## Proteins co-sedimenting with disomes and heavy polysomes in human HEK293 cells treated with NVS1.1 or DMSO

NVS1.1 is a small molecule that traps the release factor eRF1 in the ribosomal A-site. This stalls ribosomes, causes collisions and leads to ubiquitination and proteasomal degradation of the trapped factor. Extracts of HEK293 cells treated with NVS1.1 or with DMSO vehicle were separated on polysome gradients. Fractions 9–10, corresponding to disomes, and pooled fractions 11–20, corresponding to heavy polysomes, were precipitated and their proteins measured.

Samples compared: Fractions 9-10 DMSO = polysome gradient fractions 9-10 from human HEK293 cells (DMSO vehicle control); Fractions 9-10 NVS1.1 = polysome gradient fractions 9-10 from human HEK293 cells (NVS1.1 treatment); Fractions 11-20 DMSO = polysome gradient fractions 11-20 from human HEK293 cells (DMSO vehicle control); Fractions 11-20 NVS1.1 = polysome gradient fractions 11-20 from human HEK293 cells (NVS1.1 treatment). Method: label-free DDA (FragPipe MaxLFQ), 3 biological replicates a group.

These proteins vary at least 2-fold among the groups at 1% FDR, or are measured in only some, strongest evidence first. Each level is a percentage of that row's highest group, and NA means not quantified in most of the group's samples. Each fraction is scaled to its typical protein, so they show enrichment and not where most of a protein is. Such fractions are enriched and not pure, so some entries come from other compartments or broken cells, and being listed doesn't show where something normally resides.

{"gene": "KDM5C", "protein_name": "Lysine-specific demethylase 5C", "Fractions 9-10 DMSO": "<1", "Fractions 9-10 NVS1.1": "NA", "Fractions 11-20 DMSO": "NA", "Fractions 11-20 NVS1.1": 100}
{"gene": "TRAPPC8", "protein_name": "Trafficking protein particle complex subunit 8", "Fractions 9-10 DMSO": "<1", "Fractions 9-10 NVS1.1": "<1", "Fractions 11-20 DMSO": 100, "Fractions 11-20 NVS1.1": "NA"}
{"gene": "RRN3", "protein_name": "RNA polymerase I-specific transcription initiation factor RRN3", "Fractions 9-10 DMSO": "NA", "Fractions 9-10 NVS1.1": 100, "Fractions 11-20 DMSO": "<1", "Fractions 11-20 NVS1.1": "NA"}
{"gene": "TERF2IP", "protein_name": "Telomeric repeat-binding factor 2-interacting protein 1", "Fractions 9-10 DMSO": "NA", "Fractions 9-10 NVS1.1": 2, "Fractions 11-20 DMSO": 93, "Fractions 11-20 NVS1.1": 100}
{"gene": "CCAR1", "protein_name": "Cell division cycle and apoptosis regulator protein 1", "Fractions 9-10 DMSO": 86, "Fractions 9-10 NVS1.1": 100, "Fractions 11-20 DMSO": 2, "Fractions 11-20 NVS1.1": 2}
{"gene": "SAE1", "protein_name": "SUMO-activating enzyme subunit 1", "Fractions 9-10 DMSO": 3, "Fractions 9-10 NVS1.1": 2, "Fractions 11-20 DMSO": "NA", "Fractions 11-20 NVS1.1": 100}
{"gene": "ZNF281", "protein_name": "Zinc finger protein 281", "Fractions 9-10 DMSO": 5, "Fractions 9-10 NVS1.1": 6, "Fractions 11-20 DMSO": 100, "Fractions 11-20 NVS1.1": 14}
{"gene": "SHMT1", "protein_name": "Serine hydroxymethyltransferase, cytosolic", "Fractions 9-10 DMSO": 4, "Fractions 9-10 NVS1.1": 10, "Fractions 11-20 DMSO": 100, "Fractions 11-20 NVS1.1": 44}
{"gene": "TRPM7", "protein_name": "Transient receptor potential cation channel subfamily M member 7", "Fractions 9-10 DMSO": "NA", "Fractions 9-10 NVS1.1": 3, "Fractions 11-20 DMSO": 96, "Fractions 11-20 NVS1.1": 100}
{"gene": "ETF1", "protein_name": "Eukaryotic peptide chain release factor subunit 1", "Fractions 9-10 DMSO": 7, "Fractions 9-10 NVS1.1": 41, "Fractions 11-20 DMSO": 7, "Fractions 11-20 NVS1.1": 100}
{"gene": "PDCD2", "protein_name": "Programmed cell death protein 2", "Fractions 9-10 DMSO": 5, "Fractions 9-10 NVS1.1": 14, "Fractions 11-20 DMSO": 10, "Fractions 11-20 NVS1.1": 100}
{"gene": "PNISR", "protein_name": "Arginine/serine-rich protein PNISR", "Fractions 9-10 DMSO": 6, "Fractions 9-10 NVS1.1": 9, "Fractions 11-20 DMSO": 84, "Fractions 11-20 NVS1.1": 100}
{"gene": "FAU", "protein_name": "Ubiquitin-like FUBI-ribosomal protein eS30 fusion protein", "Fractions 9-10 DMSO": 13, "Fractions 9-10 NVS1.1": 11, "Fractions 11-20 DMSO": 72, "Fractions 11-20 NVS1.1": 100}
{"gene": "LAMA5", "protein_name": "Laminin subunit alpha-5", "Fractions 9-10 DMSO": "NA", "Fractions 9-10 NVS1.1": 100, "Fractions 11-20 DMSO": 6, "Fractions 11-20 NVS1.1": 9}
{"gene": "EEF2", "protein_name": "Elongation factor 2", "Fractions 9-10 DMSO": 25, "Fractions 9-10 NVS1.1": 57, "Fractions 11-20 DMSO": 10, "Fractions 11-20 NVS1.1": 100}
{"gene": "CDC42BPA", "protein_name": "Serine/threonine-protein kinase MRCK alpha", "Fractions 9-10 DMSO": 100, "Fractions 9-10 NVS1.1": 99, "Fractions 11-20 DMSO": 9, "Fractions 11-20 NVS1.1": "NA"}
{"gene": "NRXN3", "protein_name": "Neurexin-3", "Fractions 9-10 DMSO": "NA", "Fractions 9-10 NVS1.1": 6, "Fractions 11-20 DMSO": 59, "Fractions 11-20 NVS1.1": 100}
{"gene": "ATP5MG", "protein_name": "ATP synthase F(0) complex subunit g, mitochondrial", "Fractions 9-10 DMSO": 100, "Fractions 9-10 NVS1.1": 93, "Fractions 11-20 DMSO": 10, "Fractions 11-20 NVS1.1": 17}
{"gene": "DNAJC16", "protein_name": "DnaJ homolog subfamily C member 16", "Fractions 9-10 DMSO": 100, "Fractions 9-10 NVS1.1": 95, "Fractions 11-20 DMSO": 23, "Fractions 11-20 NVS1.1": 10}
{"gene": "KIF7", "protein_name": "Kinesin-like protein KIF7", "Fractions 9-10 DMSO": 15, "Fractions 9-10 NVS1.1": 20, "Fractions 11-20 DMSO": 100, "Fractions 11-20 NVS1.1": 87}
{"gene": "PTMA", "protein_name": "Prothymosin alpha", "Fractions 9-10 DMSO": 14, "Fractions 9-10 NVS1.1": 8, "Fractions 11-20 DMSO": 67, "Fractions 11-20 NVS1.1": 100}
{"gene": "ATP6V1E1", "protein_name": "V-type proton ATPase subunit E 1", "Fractions 9-10 DMSO": 9, "Fractions 9-10 NVS1.1": 15, "Fractions 11-20 DMSO": "NA", "Fractions 11-20 NVS1.1": 100}
{"gene": "BUB3", "protein_name": "Mitotic checkpoint protein BUB3", "Fractions 9-10 DMSO": 9, "Fractions 9-10 NVS1.1": 12, "Fractions 11-20 DMSO": 100, "Fractions 11-20 NVS1.1": "NA"}
{"gene": "DHCR7", "protein_name": "7-dehydrocholesterol reductase", "Fractions 9-10 DMSO": 100, "Fractions 9-10 NVS1.1": 99, "Fractions 11-20 DMSO": 8, "Fractions 11-20 NVS1.1": 13}
{"gene": "NDUFS3", "protein_name": "NADH dehydrogenase [ubiquinone] iron-sulfur protein 3, mitochondrial", "Fractions 9-10 DMSO": 100, "Fractions 9-10 NVS1.1": 81, "Fractions 11-20 DMSO": 24, "Fractions 11-20 NVS1.1": 13}
{"gene": "CDC45", "protein_name": "Cell division control protein 45 homolog", "Fractions 9-10 DMSO": 19, "Fractions 9-10 NVS1.1": 14, "Fractions 11-20 DMSO": 100, "Fractions 11-20 NVS1.1": 99}
{"gene": "COIL", "protein_name": "Coilin", "Fractions 9-10 DMSO": 9, "Fractions 9-10 NVS1.1": 10, "Fractions 11-20 DMSO": 60, "Fractions 11-20 NVS1.1": 100}
{"gene": "ATXN2L", "protein_name": "Ataxin-2-like protein", "Fractions 9-10 DMSO": 16, "Fractions 9-10 NVS1.1": 13, "Fractions 11-20 DMSO": 100, "Fractions 11-20 NVS1.1": 80}
{"gene": "SURF6", "protein_name": "Surfeit locus protein 6", "Fractions 9-10 DMSO": 12, "Fractions 9-10 NVS1.1": 11, "Fractions 11-20 DMSO": 100, "Fractions 11-20 NVS1.1": 96}
{"gene": "GSPT1", "protein_name": "Eukaryotic peptide chain release factor GTP-binding subunit ERF3A", "Fractions 9-10 DMSO": 14, "Fractions 9-10 NVS1.1": 16, "Fractions 11-20 DMSO": "NA", "Fractions 11-20 NVS1.1": 100}
{"gene": "CHD1", "protein_name": "Chromodomain-helicase-DNA-binding protein 1", "Fractions 9-10 DMSO": 15, "Fractions 9-10 NVS1.1": 28, "Fractions 11-20 DMSO": 100, "Fractions 11-20 NVS1.1": 93}
{"gene": "PRRC2A", "protein_name": "Protein PRRC2A", "Fractions 9-10 DMSO": 22, "Fractions 9-10 NVS1.1": 17, "Fractions 11-20 DMSO": 88, "Fractions 11-20 NVS1.1": 100}
{"gene": "SRSF11", "protein_name": "Serine/arginine-rich splicing factor 11", "Fractions 9-10 DMSO": 16, "Fractions 9-10 NVS1.1": 14, "Fractions 11-20 DMSO": 80, "Fractions 11-20 NVS1.1": 100}
{"gene": "CCDC61", "protein_name": "Centrosomal protein CCDC61", "Fractions 9-10 DMSO": 19, "Fractions 9-10 NVS1.1": 28, "Fractions 11-20 DMSO": 93, "Fractions 11-20 NVS1.1": 100}
{"gene": "ORC2", "protein_name": "Origin recognition complex subunit 2", "Fractions 9-10 DMSO": 100, "Fractions 9-10 NVS1.1": 97, "Fractions 11-20 DMSO": 26, "Fractions 11-20 NVS1.1": 17}
{"gene": "CPNE3", "protein_name": "Copine-3", "Fractions 9-10 DMSO": 80, "Fractions 9-10 NVS1.1": 100, "Fractions 11-20 DMSO": "NA", "Fractions 11-20 NVS1.1": 13}
{"gene": "PDCD6", "protein_name": "Programmed cell death protein 6", "Fractions 9-10 DMSO": 94, "Fractions 9-10 NVS1.1": 100, "Fractions 11-20 DMSO": 29, "Fractions 11-20 NVS1.1": 16}
{"gene": "H1-3", "protein_name": "Histone H1.3", "Fractions 9-10 DMSO": 20, "Fractions 9-10 NVS1.1": 16, "Fractions 11-20 DMSO": 98, "Fractions 11-20 NVS1.1": 100}
{"gene": "ANXA5", "protein_name": "Annexin A5", "Fractions 9-10 DMSO": 78, "Fractions 9-10 NVS1.1": 100, "Fractions 11-20 DMSO": 15, "Fractions 11-20 NVS1.1": 23}
{"gene": "TOP2B", "protein_name": "DNA topoisomerase 2-beta", "Fractions 9-10 DMSO": 34, "Fractions 9-10 NVS1.1": 16, "Fractions 11-20 DMSO": 100, "Fractions 11-20 NVS1.1": 77}
{"gene": "H1-2", "protein_name": "Histone H1.2", "Fractions 9-10 DMSO": 31, "Fractions 9-10 NVS1.1": 20, "Fractions 11-20 DMSO": 100, "Fractions 11-20 NVS1.1": 88}
{"gene": "H4C1", "protein_name": "Histone H4", "Fractions 9-10 DMSO": 20, "Fractions 9-10 NVS1.1": 27, "Fractions 11-20 DMSO": 46, "Fractions 11-20 NVS1.1": 100}
{"gene": "LLPH", "protein_name": "Protein LLP homolog", "Fractions 9-10 DMSO": 36, "Fractions 9-10 NVS1.1": 16, "Fractions 11-20 DMSO": 100, "Fractions 11-20 NVS1.1": 82}
{"gene": "CASC3", "protein_name": "Protein CASC3", "Fractions 9-10 DMSO": 23, "Fractions 9-10 NVS1.1": 22, "Fractions 11-20 DMSO": 100, "Fractions 11-20 NVS1.1": 78}
{"gene": "SDC2", "protein_name": "Syndecan-2", "Fractions 9-10 DMSO": 20, "Fractions 9-10 NVS1.1": 26, "Fractions 11-20 DMSO": 100, "Fractions 11-20 NVS1.1": 97}
{"gene": "GLMN", "protein_name": "Glomulin", "Fractions 9-10 DMSO": 18, "Fractions 9-10 NVS1.1": 17, "Fractions 11-20 DMSO": 99, "Fractions 11-20 NVS1.1": 100}
{"gene": "AFF4", "protein_name": "AF4/FMR2 family member 4", "Fractions 9-10 DMSO": 16, "Fractions 9-10 NVS1.1": 20, "Fractions 11-20 DMSO": 100, "Fractions 11-20 NVS1.1": 87}
{"gene": "STBD1", "protein_name": "Starch-binding domain-containing protein 1", "Fractions 9-10 DMSO": 22, "Fractions 9-10 NVS1.1": 29, "Fractions 11-20 DMSO": 100, "Fractions 11-20 NVS1.1": 96}
{"gene": "TOP2A", "protein_name": "DNA topoisomerase 2-alpha", "Fractions 9-10 DMSO": 38, "Fractions 9-10 NVS1.1": 25, "Fractions 11-20 DMSO": 100, "Fractions 11-20 NVS1.1": 90}
{"gene": "PSPC1", "protein_name": "Paraspeckle component 1", "Fractions 9-10 DMSO": 24, "Fractions 9-10 NVS1.1": 25, "Fractions 11-20 DMSO": 91, "Fractions 11-20 NVS1.1": 100}
{"gene": "AHNAK", "protein_name": "Neuroblast differentiation-associated protein AHNAK", "Fractions 9-10 DMSO": 19, "Fractions 9-10 NVS1.1": 74, "Fractions 11-20 DMSO": 20, "Fractions 11-20 NVS1.1": 100}
{"gene": "RRBP1", "protein_name": "Ribosome-binding protein 1", "Fractions 9-10 DMSO": 30, "Fractions 9-10 NVS1.1": 19, "Fractions 11-20 DMSO": 90, "Fractions 11-20 NVS1.1": 100}
{"gene": "SLC25A4", "protein_name": "ADP/ATP translocase 1", "Fractions 9-10 DMSO": 88, "Fractions 9-10 NVS1.1": 100, "Fractions 11-20 DMSO": 20, "Fractions 11-20 NVS1.1": 23}
{"gene": "SAFB", "protein_name": "Scaffold attachment factor B1", "Fractions 9-10 DMSO": 23, "Fractions 9-10 NVS1.1": 35, "Fractions 11-20 DMSO": 62, "Fractions 11-20 NVS1.1": 100}
{"gene": "TNPO3", "protein_name": "Transportin-3", "Fractions 9-10 DMSO": 100, "Fractions 9-10 NVS1.1": 78, "Fractions 11-20 DMSO": 22, "Fractions 11-20 NVS1.1": 26}
{"gene": "NSD2", "protein_name": "Histone-lysine N-methyltransferase NSD2", "Fractions 9-10 DMSO": 29, "Fractions 9-10 NVS1.1": 28, "Fractions 11-20 DMSO": 99, "Fractions 11-20 NVS1.1": 100}
{"gene": "MRPS17", "protein_name": "Small ribosomal subunit protein uS17m", "Fractions 9-10 DMSO": 100, "Fractions 9-10 NVS1.1": 85, "Fractions 11-20 DMSO": 28, "Fractions 11-20 NVS1.1": 32}
{"gene": "TNRC18", "protein_name": "Trinucleotide repeat-containing gene 18 protein", "Fractions 9-10 DMSO": "NA", "Fractions 9-10 NVS1.1": 23, "Fractions 11-20 DMSO": 80, "Fractions 11-20 NVS1.1": 100}
{"gene": "TOE1", "protein_name": "Target of EGR1 protein 1", "Fractions 9-10 DMSO": 24, "Fractions 9-10 NVS1.1": 30, "Fractions 11-20 DMSO": 75, "Fractions 11-20 NVS1.1": 100}
{"gene": "UBE3C", "protein_name": "Ubiquitin-protein ligase E3C", "Fractions 9-10 DMSO": 93, "Fractions 9-10 NVS1.1": 100, "Fractions 11-20 DMSO": 30, "Fractions 11-20 NVS1.1": 30}
{"gene": "ATP5F1C", "protein_name": "ATP synthase F(1) complex subunit gamma, mitochondrial", "Fractions 9-10 DMSO": 93, "Fractions 9-10 NVS1.1": 100, "Fractions 11-20 DMSO": 30, "Fractions 11-20 NVS1.1": 36}
{"gene": "PA2G4", "protein_name": "Proliferation-associated protein 2G4", "Fractions 9-10 DMSO": 70, "Fractions 9-10 NVS1.1": 100, "Fractions 11-20 DMSO": 25, "Fractions 11-20 NVS1.1": 54}
{"gene": "MRPL19", "protein_name": "Large ribosomal subunit protein bL19m", "Fractions 9-10 DMSO": 100, "Fractions 9-10 NVS1.1": 93, "Fractions 11-20 DMSO": 42, "Fractions 11-20 NVS1.1": 28}
{"gene": "SEC61A1", "protein_name": "Protein transport protein Sec61 subunit alpha isoform 1", "Fractions 9-10 DMSO": 79, "Fractions 9-10 NVS1.1": 100, "Fractions 11-20 DMSO": 32, "Fractions 11-20 NVS1.1": 26}
{"gene": "SMPD4", "protein_name": "Sphingomyelin phosphodiesterase 4", "Fractions 9-10 DMSO": 100, "Fractions 9-10 NVS1.1": 97, "Fractions 11-20 DMSO": 33, "Fractions 11-20 NVS1.1": 37}
{"gene": "NKAP", "protein_name": "NF-kappa-B-activating protein", "Fractions 9-10 DMSO": 34, "Fractions 9-10 NVS1.1": 41, "Fractions 11-20 DMSO": 100, "Fractions 11-20 NVS1.1": 95}
{"gene": "TRRAP", "protein_name": "Transformation/transcription domain-associated protein", "Fractions 9-10 DMSO": 100, "Fractions 9-10 NVS1.1": 97, "Fractions 11-20 DMSO": 37, "Fractions 11-20 NVS1.1": 32}
{"gene": "ABCD3", "protein_name": "ATP-binding cassette sub-family D member 3", "Fractions 9-10 DMSO": 100, "Fractions 9-10 NVS1.1": 96, "Fractions 11-20 DMSO": 31, "Fractions 11-20 NVS1.1": 34}
{"gene": "CARMIL1", "protein_name": "F-actin-uncapping protein LRRC16A", "Fractions 9-10 DMSO": 30, "Fractions 9-10 NVS1.1": 37, "Fractions 11-20 DMSO": 99, "Fractions 11-20 NVS1.1": 100}
{"gene": "XRCC1", "protein_name": "DNA repair protein XRCC1", "Fractions 9-10 DMSO": 35, "Fractions 9-10 NVS1.1": 32, "Fractions 11-20 DMSO": 95, "Fractions 11-20 NVS1.1": 100}
{"gene": "PSMD11", "protein_name": "26S proteasome non-ATPase regulatory subunit 11", "Fractions 9-10 DMSO": 97, "Fractions 9-10 NVS1.1": 100, "Fractions 11-20 DMSO": 31, "Fractions 11-20 NVS1.1": 33}
{"gene": "GLB1", "protein_name": "Beta-galactosidase", "Fractions 9-10 DMSO": 36, "Fractions 9-10 NVS1.1": 30, "Fractions 11-20 DMSO": 83, "Fractions 11-20 NVS1.1": 100}
{"gene": "LIG3", "protein_name": "DNA ligase 3", "Fractions 9-10 DMSO": 33, "Fractions 9-10 NVS1.1": 37, "Fractions 11-20 DMSO": 100, "Fractions 11-20 NVS1.1": 91}
{"gene": "TCOF1", "protein_name": "Treacle protein", "Fractions 9-10 DMSO": 37, "Fractions 9-10 NVS1.1": 32, "Fractions 11-20 DMSO": 75, "Fractions 11-20 NVS1.1": 100}
{"gene": "GPATCH4", "protein_name": "G patch domain-containing protein 4", "Fractions 9-10 DMSO": 46, "Fractions 9-10 NVS1.1": 35, "Fractions 11-20 DMSO": 100, "Fractions 11-20 NVS1.1": 98}
{"gene": "HSD17B12", "protein_name": "Very-long-chain 3-oxoacyl-CoA reductase", "Fractions 9-10 DMSO": 85, "Fractions 9-10 NVS1.1": 100, "Fractions 11-20 DMSO": 38, "Fractions 11-20 NVS1.1": 37}
{"gene": "KARS1", "protein_name": "Lysine--tRNA ligase", "Fractions 9-10 DMSO": 81, "Fractions 9-10 NVS1.1": 100, "Fractions 11-20 DMSO": 42, "Fractions 11-20 NVS1.1": 38}
{"gene": "FAM120C", "protein_name": "Constitutive coactivator of PPAR-gamma-like protein 2", "Fractions 9-10 DMSO": 38, "Fractions 9-10 NVS1.1": 39, "Fractions 11-20 DMSO": 86, "Fractions 11-20 NVS1.1": 100}
{"gene": "CSE1L", "protein_name": "Exportin-2", "Fractions 9-10 DMSO": 100, "Fractions 9-10 NVS1.1": 91, "Fractions 11-20 DMSO": 39, "Fractions 11-20 NVS1.1": 39}
{"gene": "DYNC1H1", "protein_name": "Cytoplasmic dynein 1 heavy chain 1", "Fractions 9-10 DMSO": 100, "Fractions 9-10 NVS1.1": 86, "Fractions 11-20 DMSO": 43, "Fractions 11-20 NVS1.1": 41}
{"gene": "TAF15", "protein_name": "TATA-binding protein-associated factor 2N", "Fractions 9-10 DMSO": "NA", "Fractions 9-10 NVS1.1": "NA", "Fractions 11-20 DMSO": 47, "Fractions 11-20 NVS1.1": 100}
{"gene": "MACO1", "protein_name": "Macoilin", "Fractions 9-10 DMSO": 48, "Fractions 9-10 NVS1.1": 44, "Fractions 11-20 DMSO": 97, "Fractions 11-20 NVS1.1": 100}

The release factors eRF1 (ETF1) and eRF3 (GSPT1) and elongation factor 2 reach their highest levels in heavy polysomes from NVS1.1-treated cells. This fits eRF1 being trapped with its partner on stalled and collided ribosomes. Gradient fractions are crude and also collect other large particles that sediment with polysomes, such as chromatin fragments, so not every protein here is bound to ribosomes.